**Protein content of extracellular vesicles, exomeres and supermeres from human DiFi colorectal cancer cells across culture and isolation methods (rows 1–242 of 970)**

DiFi is a human colorectal cancer cell line. Its conditioned medium was collected from flat (2D) plates after 48 h in serum-free medium, or from a 3D hollow-fiber bioreactor. Three kinds of secreted particles were isolated from it: extracellular vesicle pellets, and the smaller non-vesicular nanoparticles called exomeres and supermeres. Particles from the bioreactor medium were isolated either by sequential ultracentrifugation or by size-exclusion chromatography (FPLC).

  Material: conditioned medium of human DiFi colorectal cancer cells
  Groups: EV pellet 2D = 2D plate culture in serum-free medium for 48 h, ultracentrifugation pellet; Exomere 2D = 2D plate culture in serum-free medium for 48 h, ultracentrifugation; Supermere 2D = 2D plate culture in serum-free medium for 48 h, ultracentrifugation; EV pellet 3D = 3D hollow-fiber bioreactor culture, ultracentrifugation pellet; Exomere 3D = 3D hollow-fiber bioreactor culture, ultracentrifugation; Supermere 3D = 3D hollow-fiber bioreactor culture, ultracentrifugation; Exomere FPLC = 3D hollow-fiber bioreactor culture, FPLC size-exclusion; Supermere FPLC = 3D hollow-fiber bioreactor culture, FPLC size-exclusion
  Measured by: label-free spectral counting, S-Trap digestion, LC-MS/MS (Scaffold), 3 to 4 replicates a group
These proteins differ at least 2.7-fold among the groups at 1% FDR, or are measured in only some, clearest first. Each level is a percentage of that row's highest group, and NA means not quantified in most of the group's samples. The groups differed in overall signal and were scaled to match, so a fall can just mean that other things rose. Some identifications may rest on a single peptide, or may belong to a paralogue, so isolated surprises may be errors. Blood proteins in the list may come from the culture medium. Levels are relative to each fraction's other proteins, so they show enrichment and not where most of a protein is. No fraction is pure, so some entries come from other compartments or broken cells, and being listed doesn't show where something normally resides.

Gene,Description,EV pellet 2D,Exomere 2D,Supermere 2D,EV pellet 3D,Exomere 3D,Supermere 3D,Exomere FPLC,Supermere FPLC
FASN,Fatty acid synthase,100,78,23,67,28,1,63,1
CLTC,Clathrin heavy chain 1,100,53,25,92,12,<1,65,NA
CALR,Calreticulin,<1,2,10,10,7,62,5,100
GPI,Glucose-6-phosphate isomerase,1,9,10,7,33,40,2,100
MVP,Major vault protein,92,2,NA,85,14,NA,100,<1
PSMA6,Proteasome subunit alpha type-6,10,26,<1,17,88,5,100,10
CLSTN1,Calsyntenin-1,1,56,100,18,50,74,24,54
DNPEP,Aspartyl aminopeptidase,20,35,5,59,100,1,79,27
EPRS1,Bifunctional glutamate/proline--tRNA ligase,100,67,30,90,48,3,70,2
HSPD1,"60 kDa heat shock protein, mitochondrial",10,16,22,100,27,24,22,1
THBS1,Thrombospondin-1,42,100,33,10,32,23,62,2
PSMD3,26S proteasome non-ATPase regulatory subunit 3,100,49,3,61,50,8,72,4
GOT2,"Aspartate aminotransferase, mitochondrial",NA,10,19,14,40,55,1,100
TKT,Transketolase,3,13,14,10,39,42,12,100
SNRNP200,U5 small nuclear ribonucleoprotein 200 kDa helicase,100,96,42,29,9,NA,12,1
NUMA1,Nuclear mitotic apparatus protein 1,NA,6,21,4,6,34,100,<1
FTH1,Ferritin heavy chain,1,3,NA,84,100,3,51,43
PSMA1,Proteasome subunit alpha type-1,27,52,<1,35,100,5,98,17
PGAM1,Phosphoglycerate mutase 1,3,4,17,13,13,42,2,100
LDHA,L-lactate dehydrogenase A chain,4,15,18,31,47,57,22,100
FABP1,"Fatty acid-binding protein, liver",2,NA,4,2,<1,10,<1,100
MDH2,"Malate dehydrogenase, mitochondrial",5,14,27,18,35,87,2,100
TPR,Nucleoprotein TPR,<1,9,26,2,4,34,100,<1
PSMA3,Proteasome subunit alpha type-3,13,45,1,29,100,5,92,9
ACAA2,"3-ketoacyl-CoA thiolase, mitochondrial",5,65,52,100,56,27,54,2
CCT5,T-complex protein 1 subunit epsilon,69,68,40,100,23,3,52,NA
EIF3C,Eukaryotic translation initiation factor 3 subunit C,82,100,24,72,98,4,94,4
ITGB4,Integrin beta-4,100,3,2,35,5,1,27,3
GFPT1,Glutamine--fructose-6-phosphate aminotransferase [isomerizing] 1,95,81,28,100,68,3,85,10
HUWE1,E3 ubiquitin-protein ligase HUWE1,16,27,2,44,100,NA,62,NA
LGALS3BP,Galectin-3-binding protein,25,13,2,14,23,4,100,3
SPTAN1,"Spectrin alpha chain, non-erythrocytic 1",4,14,18,14,25,36,100,10
RPS3,Small ribosomal subunit protein uS3,100,45,15,55,35,3,65,NA
CAD,Multifunctional protein CAD,98,25,4,100,14,3,65,7
COPG1,Coatomer subunit gamma-1,100,62,26,52,16,3,26,3
RUVBL1,RuvB-like 1,100,56,2,53,26,NA,60,NA
NCBP1,Nuclear cap-binding protein subunit 1,100,71,31,28,42,NA,5,3
PNP,Purine nucleoside phosphorylase,3,22,39,18,42,62,5,100
ACE2,Angiotensin-converting enzyme 2,NA,NA,2,9,39,65,4,100
HEXA,Beta-hexosaminidase subunit alpha,3,42,48,17,67,88,5,100
DYNC1H1,Cytoplasmic dynein 1 heavy chain 1,76,26,2,100,20,NA,49,NA
PSMD6,26S proteasome non-ATPase regulatory subunit 6,100,61,6,51,38,4,67,4
ILF3,Interleukin enhancer-binding factor 3,2,39,67,38,100,74,19,49
PRDX4,Peroxiredoxin-4,5,30,14,30,100,54,61,60
COCH,Cochlin,24,78,100,NA,11,3,7,2
TCP1,T-complex protein 1 subunit alpha,99,81,42,100,49,22,63,6
PSMA7,Proteasome subunit alpha type-7,16,35,2,31,83,10,100,18
FN1,Fibronectin,2,2,NA,5,39,8,100,NA
NME2,Nucleoside diphosphate kinase B,4,34,40,23,58,75,10,100
RPS2,Small ribosomal subunit protein uS5,100,24,7,80,27,3,53,NA
ALDOC,Fructose-bisphosphate aldolase C,4,42,29,41,100,92,58,81
EIF3L,Eukaryotic translation initiation factor 3 subunit L,85,100,33,61,70,4,98,8
LDHB,L-lactate dehydrogenase B chain,6,28,34,28,53,62,12,100
TNC,Tenascin,NA,<1,NA,NA,24,37,100,2
ACLY,ATP-citrate synthase,75,75,8,55,100,7,88,14
DHX9,ATP-dependent RNA helicase A,100,64,42,55,20,NA,19,3
NME1,Nucleoside diphosphate kinase A,6,37,39,21,51,68,8,100
MYH9,Myosin-9,29,27,29,43,21,29,100,6
SERPINE2,Glia-derived nexin,77,100,98,19,17,7,20,2
RRM1,Ribonucleoside-diphosphate reductase large subunit,100,59,25,40,14,3,18,NA
EEA1,Early endosome antigen 1,NA,<1,9,5,7,35,100,NA
PSMB1,Proteasome subunit beta type-1,19,50,1,32,100,8,92,15
CKMT1A,"Creatine kinase U-type, mitochondrial",29,51,53,61,48,3,100,7
PDIA3,Protein disulfide-isomerase A3,5,30,69,39,38,88,29,100
HSP90B1,Endoplasmin,7,18,36,47,60,52,100,22
SPTBN1,"Spectrin beta chain, non-erythrocytic 1",7,21,22,20,34,35,100,17
PLCB3,"1-phosphatidylinositol 4,5-bisphosphate phosphodiesterase beta-3",4,21,56,9,63,78,5,100
DPP3,Dipeptidyl peptidase 3,4,13,31,19,29,69,NA,100
GUSB,Beta-glucuronidase,NA,19,2,26,100,31,8,96
PSMA5,Proteasome subunit alpha type-5,17,46,2,26,100,4,80,13
VCL,Vinculin,5,44,50,30,77,100,14,100
FTL,Ferritin light chain,5,12,NA,78,100,13,52,48
LAMA3,Laminin subunit alpha-3,5,21,3,6,41,29,100,7
CCT6A,T-complex protein 1 subunit zeta,78,51,50,100,25,10,43,3
CAT,Catalase,NA,25,2,25,100,42,NA,74
PRKDC,DNA-dependent protein kinase catalytic subunit,100,1,NA,60,1,NA,12,NA
ITGA6,Integrin alpha-6,100,10,2,27,8,1,29,1
MTHFD1,"C-1-tetrahydrofolate synthase, cytoplasmic",100,44,15,74,15,2,16,NA
FCGBP,IgGFc-binding protein,NA,<1,NA,17,80,3,100,1
HEXB,Beta-hexosaminidase subunit beta,4,24,23,14,41,58,2,100
KRT20,"Keratin, type I cytoskeletal 20",2,1,15,9,14,63,100,4
IGSF8,Immunoglobulin superfamily member 8,100,9,3,33,5,NA,30,2
P4HB,Protein disulfide-isomerase,5,16,32,46,55,100,73,81
ECM1,Extracellular matrix protein 1,2,18,44,30,48,100,50,84
LGMN,Legumain,3,38,79,22,38,86,6,100
MME,Neprilysin,100,2,2,77,15,29,46,32
LAMB3,Laminin subunit beta-3,8,11,2,9,27,22,100,NA
ME1,NADP-dependent malic enzyme,5,41,25,22,100,95,10,99
PSMD13,26S proteasome non-ATPase regulatory subunit 13,100,50,3,47,34,NA,52,NA
CKB,Creatine kinase B-type,NA,NA,3,14,33,66,3,100
PFKL,"ATP-dependent 6-phosphofructokinase, liver type",87,35,NA,100,45,4,91,NA
TPM4,Tropomyosin alpha-4 chain,2,5,19,11,11,58,100,22
TXN,Thioredoxin,6,4,7,5,4,10,10,100
APP,Amyloid-beta precursor protein,2,15,26,15,30,57,100,28
LAMC1,Laminin subunit gamma-1,16,35,6,4,42,16,100,NA
MYH14,Myosin-14,44,24,14,52,9,30,100,4
GGH,Gamma-glutamyl hydrolase,5,25,43,19,39,57,21,100
UGP2,UTP--glucose-1-phosphate uridylyltransferase,4,33,4,17,100,16,27,35
SET,Protein SET,2,20,44,22,19,87,12,100
PLOD1,"Procollagen-lysine,2-oxoglutarate 5-dioxygenase 1",69,100,54,19,40,3,38,NA
PSMA4,Proteasome subunit alpha type-4,17,47,2,26,79,12,100,14
AP2B1,AP-2 complex subunit beta,100,94,49,52,18,5,22,9
ALDOA,Fructose-bisphosphate aldolase A,4,23,17,16,75,65,25,100
SELENBP1,Methanethiol oxidase,8,48,100,17,20,50,4,54
LAMB1,Laminin subunit beta-1,10,34,13,3,38,21,100,NA
GSN,Gelsolin,5,33,49,46,64,77,57,100
TPI1,Triosephosphate isomerase,5,7,16,13,14,50,6,100
HNRNPU,Heterogeneous nuclear ribonucleoprotein U,96,69,62,100,17,6,29,13
PTPRD,Receptor-type tyrosine-protein phosphatase delta,NA,NA,4,1,5,36,100,2
NAGLU,Alpha-N-acetylglucosaminidase,6,69,29,30,100,52,10,78
VCP,Transitional endoplasmic reticulum ATPase,23,59,10,34,59,14,100,10
AIMP2,Aminoacyl tRNA synthase complex-interacting multifunctional protein 2,100,67,12,82,9,9,31,8
CCT4,T-complex protein 1 subunit delta,78,67,56,100,29,15,54,7
CTSC,Dipeptidyl peptidase 1,9,20,30,15,47,35,15,100
DPP7,Dipeptidyl peptidase 2,NA,13,21,13,71,87,3,100
COPB2,Coatomer subunit beta',100,62,44,66,6,3,28,7
ERAP1,Endoplasmic reticulum aminopeptidase 1,NA,NA,6,3,63,80,NA,100
FAT1,Protocadherin Fat 1,62,100,22,<1,1,NA,NA,NA
CST3,Cystatin-C,NA,4,40,10,49,38,18,100
LAMC2,Laminin subunit gamma-2,7,18,5,10,36,20,100,2
DSP,Desmoplakin,68,38,46,47,6,29,100,3
LAMA5,Laminin subunit alpha-5,23,62,8,5,53,16,100,4
UBR4,E3 ubiquitin-protein ligase UBR4,67,33,5,100,11,NA,36,NA
TTLL12,Tubulin--tyrosine ligase-like protein 12,100,38,2,40,13,3,13,NA
RPS3A,Small ribosomal subunit protein eS1,100,27,4,100,34,NA,85,NA
VPS35,Vacuolar protein sorting-associated protein 35,92,100,95,63,51,22,55,9
KIF5B,Kinesin-1 heavy chain,30,39,21,41,26,20,100,5
PSMD7,26S proteasome non-ATPase regulatory subunit 7,100,75,5,77,54,7,92,NA
LMNB1,Lamin-B1,NA,2,39,2,4,63,100,25
NAPRT,Nicotinate phosphoribosyltransferase,56,84,66,100,32,16,38,6
ATP1A1,Sodium/potassium-transporting ATPase subunit alpha-1,100,1,NA,45,NA,NA,17,NA
KRT18,"Keratin, type I cytoskeletal 18",4,7,28,11,11,36,100,10
PSMA2,Proteasome subunit alpha type-2,19,48,2,32,100,9,95,15
GRN,Progranulin,5,61,72,45,91,96,36,100
AP1G1,AP-1 complex subunit gamma-1,18,100,61,49,70,4,19,12
NT5C2,Cytosolic purine 5'-nucleotidase,9,100,52,8,90,9,15,8
RPL3,Large ribosomal subunit protein uL3,45,8,NA,100,3,NA,26,NA
HNRNPUL2,Heterogeneous nuclear ribonucleoprotein U-like protein 2,100,60,58,79,15,5,38,10
RPS18,Small ribosomal subunit protein uS13,100,35,5,71,35,NA,70,NA
PDIA6,Protein disulfide-isomerase A6,9,29,48,40,51,82,60,100
CBR1,Carbonyl reductase [NADPH] 1,73,27,43,100,32,13,96,6
PYGL,"Glycogen phosphorylase, liver form",11,70,55,50,100,73,16,95
IPO7,Importin-7,68,100,59,49,48,21,47,8
TXNDC5,Thioredoxin domain-containing protein 5,7,22,43,28,41,77,42,100
PRMT5,Protein arginine N-methyltransferase 5,100,97,5,44,63,4,40,NA
ECH1,"Delta(3,5)-Delta(2,4)-dienoyl-CoA isomerase, mitochondrial",NA,15,7,16,100,54,3,65
RPS27A,Ubiquitin-ribosomal protein eS31 fusion protein,100,12,6,46,14,8,88,10
ERAP2,Endoplasmic reticulum aminopeptidase 2,NA,NA,4,NA,43,73,NA,100
NARS1,"Asparagine--tRNA ligase, cytoplasmic",100,99,92,100,68,19,65,9
GMDS,"GDP-mannose 4,6 dehydratase",78,34,11,83,45,14,100,10
CLSTN2,Calsyntenin-2,4,46,100,23,44,63,37,48
CTSH,Pro-cathepsin H,100,79,96,NA,NA,5,NA,5
SEPTIN2,Septin-2,100,92,75,77,42,49,53,7
AK2,"Adenylate kinase 2, mitochondrial",8,6,51,6,14,60,NA,100
RACK1,Small ribosomal subunit protein RACK1,100,43,21,48,27,12,62,8
AP2A2,AP-2 complex subunit alpha-2,100,98,45,78,6,NA,29,NA
CTNNB1,Catenin beta-1,100,39,35,75,29,7,48,NA
ENO1,Alpha-enolase,10,19,35,27,32,90,17,100
HDAC2,Histone deacetylase 2,100,59,26,19,23,NA,24,5
PSMB3,Proteasome subunit beta type-3,23,50,3,33,91,5,100,16
SEMA3A,Semaphorin-3A,28,74,100,NA,NA,5,NA,23
ACO1,Cytoplasmic aconitate hydratase,11,17,21,63,83,100,48,90
RPS16,Small ribosomal subunit protein uS9,100,54,4,60,29,NA,66,NA
OLA1,Obg-like ATPase 1,40,37,100,11,22,80,7,83
MUC13,Mucin-13,100,11,6,83,14,10,96,NA
NCKAP1,Nck-associated protein 1,100,63,2,59,3,NA,18,NA
AZGP1,Zinc-alpha-2-glycoprotein,NA,4,50,39,4,94,NA,100
DLD,"Dihydrolipoyl dehydrogenase, mitochondrial",NA,8,13,14,44,51,18,100
H2AX,Histone H2AX,53,95,16,44,66,6,100,12
ACOT7,Cytosolic acyl coenzyme A thioester hydrolase,50,38,12,86,31,8,100,8
YWHAZ,14-3-3 protein zeta/delta,9,11,25,16,17,50,17,100
CYFIP1,Cytoplasmic FMR1-interacting protein 1,100,72,5,59,10,NA,20,NA
H2BC4,Histone H2B type 1-C/E/F/G/I,31,57,12,43,52,15,100,7
NPNT,Nephronectin,100,60,59,5,6,16,5,9
LRP1,Prolow-density lipoprotein receptor-related protein 1,4,50,NA,4,96,NA,100,5
LTA4H,Leukotriene A-4 hydrolase,NA,18,44,31,37,83,7,100
EPB41L2,Band 4.1-like protein 2,100,32,5,44,54,7,22,13
LCP1,Plastin-2,17,32,67,24,40,81,8,100
KRT19,"Keratin, type I cytoskeletal 19",4,6,16,12,14,41,100,11
SARS1,"Serine--tRNA ligase, cytoplasmic",100,54,5,67,32,NA,36,NA
ITGB1,Integrin beta-1,100,9,NA,40,2,NA,28,NA
PTPRF,Receptor-type tyrosine-protein phosphatase F,4,6,22,11,22,63,100,17
YWHAE,14-3-3 protein epsilon,8,14,31,20,24,52,20,100
ST14,Suppressor of tumorigenicity 14 protein,52,59,81,21,52,79,4,100
RPS6,Small ribosomal subunit protein eS6,49,25,4,100,NA,NA,55,NA
OLFM4,Olfactomedin-4,37,48,7,56,100,12,74,8
CES1,Liver carboxylesterase 1,NA,NA,NA,4,16,81,NA,100
MATR3,Matrin-3,26,7,17,100,8,NA,29,8
MACROH2A1,Core histone macro-H2A.1,62,80,12,100,81,NA,61,5
SLC39A10,Zinc transporter ZIP10,55,62,100,8,17,9,NA,8
TPM1,Tropomyosin alpha-1 chain,3,4,16,15,8,44,100,18
USP7,Ubiquitin carboxyl-terminal hydrolase 7,83,100,43,37,56,9,32,NA
GLUD1,"Glutamate dehydrogenase 1, mitochondrial",NA,20,NA,25,100,18,7,53
HSPA5,Endoplasmic reticulum chaperone BiP,11,28,50,35,71,88,100,95
MCM3,DNA replication licensing factor MCM3,100,39,3,11,NA,NA,7,NA
SMC1A,Structural maintenance of chromosomes protein 1A,68,100,47,11,4,NA,NA,NA
H2BC21,Histone H2B type 2-E,31,59,11,42,51,13,100,7
GDI2,Rab GDP dissociation inhibitor beta,16,28,66,25,35,92,7,100
TUBB4A,Tubulin beta-4A chain,96,47,23,100,48,34,93,14
LMNA,Prelamin-A/C,4,12,29,14,12,52,100,34
TPP2,Tripeptidyl-peptidase 2,68,60,29,100,74,12,57,11
QARS1,Glutamine--tRNA ligase,93,63,59,100,57,8,46,11
H4C1,Histone H4,35,40,7,33,42,13,100,11
TINAGL1,Tubulointerstitial nephritis antigen-like,22,29,5,13,45,21,100,8
ACTN1,Alpha-actinin-1,6,26,26,15,44,51,100,21
MYL12A,Myosin regulatory light chain 12A,60,65,51,95,42,7,100,13
SDCBP,Syntenin-1,100,19,NA,23,4,NA,20,NA
GAPDH,Glyceraldehyde-3-phosphate dehydrogenase,52,31,20,100,29,25,49,10
PEBP1,Phosphatidylethanolamine-binding protein 1,12,4,52,9,NA,56,NA,100
XPO5,Exportin-5,100,61,5,90,32,NA,29,NA
SLC3A2,Amino acid transporter heavy chain SLC3A2,100,9,27,49,7,41,21,52
DPEP1,Dipeptidase 1,100,15,6,43,22,17,63,19
UBE2L3,Ubiquitin-conjugating enzyme E2 L3,21,17,68,18,10,81,16,100
RPL4,Large ribosomal subunit protein uL4,75,3,NA,100,NA,NA,57,NA
KRT8,"Keratin, type II cytoskeletal 8",4,7,23,11,13,48,100,8
MCM2,DNA replication licensing factor MCM2,100,57,2,20,NA,NA,5,NA
NIF3L1,NIF3-like protein 1,NA,45,8,10,100,43,12,69
CLUH,Clustered mitochondria protein homolog,100,58,4,55,5,NA,9,NA
RPSA,Small ribosomal subunit protein uS2,100,40,17,36,16,19,24,3
EPHB2,Ephrin type-B receptor 2,100,12,30,7,17,53,5,52
PSMB4,Proteasome subunit beta type-4,17,49,NA,35,100,4,83,10
SIAE,Sialate O-acetylesterase,NA,NA,48,5,30,80,NA,100
GALNT7,N-acetylgalactosaminyltransferase 7,NA,NA,23,NA,5,54,NA,100
ACTN4,Alpha-actinin-4,6,21,24,13,37,49,100,20
NCL,Nucleolin,2,35,65,28,39,100,18,67
DDX1,ATP-dependent RNA helicase DDX1,87,36,39,100,NA,5,8,NA
CEACAM5,Cell adhesion molecule CEACAM5,30,11,22,34,59,73,100,65
LMNB2,Lamin-B2,NA,NA,13,2,NA,28,100,18
ERBB3,Receptor tyrosine-protein kinase erbB-3,7,6,31,6,21,96,NA,100
COPB1,Coatomer subunit beta,100,64,29,61,12,3,26,NA
PLXNB2,Plexin-B2,48,31,44,17,45,83,6,100
PSMB6,Proteasome subunit beta type-6,18,46,3,25,100,11,69,11
POTEE,POTE ankyrin domain family member E,100,35,9,66,25,14,50,7
SF3B3,Splicing factor 3B subunit 3,71,100,49,36,48,11,22,18
SF3B1,Splicing factor 3B subunit 1,100,88,6,45,9,NA,12,NA
HMGB1,High mobility group protein B1,9,20,100,36,76,77,54,84
EIF3I,Eukaryotic translation initiation factor 3 subunit I,100,46,32,44,58,6,79,NA
EPCAM,Epithelial cell adhesion molecule,100,18,12,50,14,11,67,17
ERO1A,ERO1-like protein alpha,NA,19,35,35,73,100,8,100
GPX2,Glutathione peroxidase 2,100,27,NA,54,7,10,69,NA
ATP5F1B,"ATP synthase F(1) complex subunit beta, mitochondrial",100,50,8,23,NA,4,6,NA
PLXNB1,Plexin-B1,20,5,14,NA,6,62,100,NA

The glycolytic enzymes GPI, PGAM1 and LDHA, along with calreticulin, reach their highest levels in FPLC-purified supermeres, which fits earlier reports of metabolic enzymes as supermere cargo. Proteasome subunits (PSMA1, PSMA3, PSMA6) peak in exomeres from the 3D culture, whether isolated by ultracentrifugation or by FPLC, while the nuclear proteins NUMA1, TPR and lamin B1 are highest in FPLC exomeres. The groups differ in culture format and isolation method as well as particle type, so a difference between two groups cannot always be credited to particle type alone. The bioreactor replicates are pools of medium harvested from one bioreactor, not independent cultures.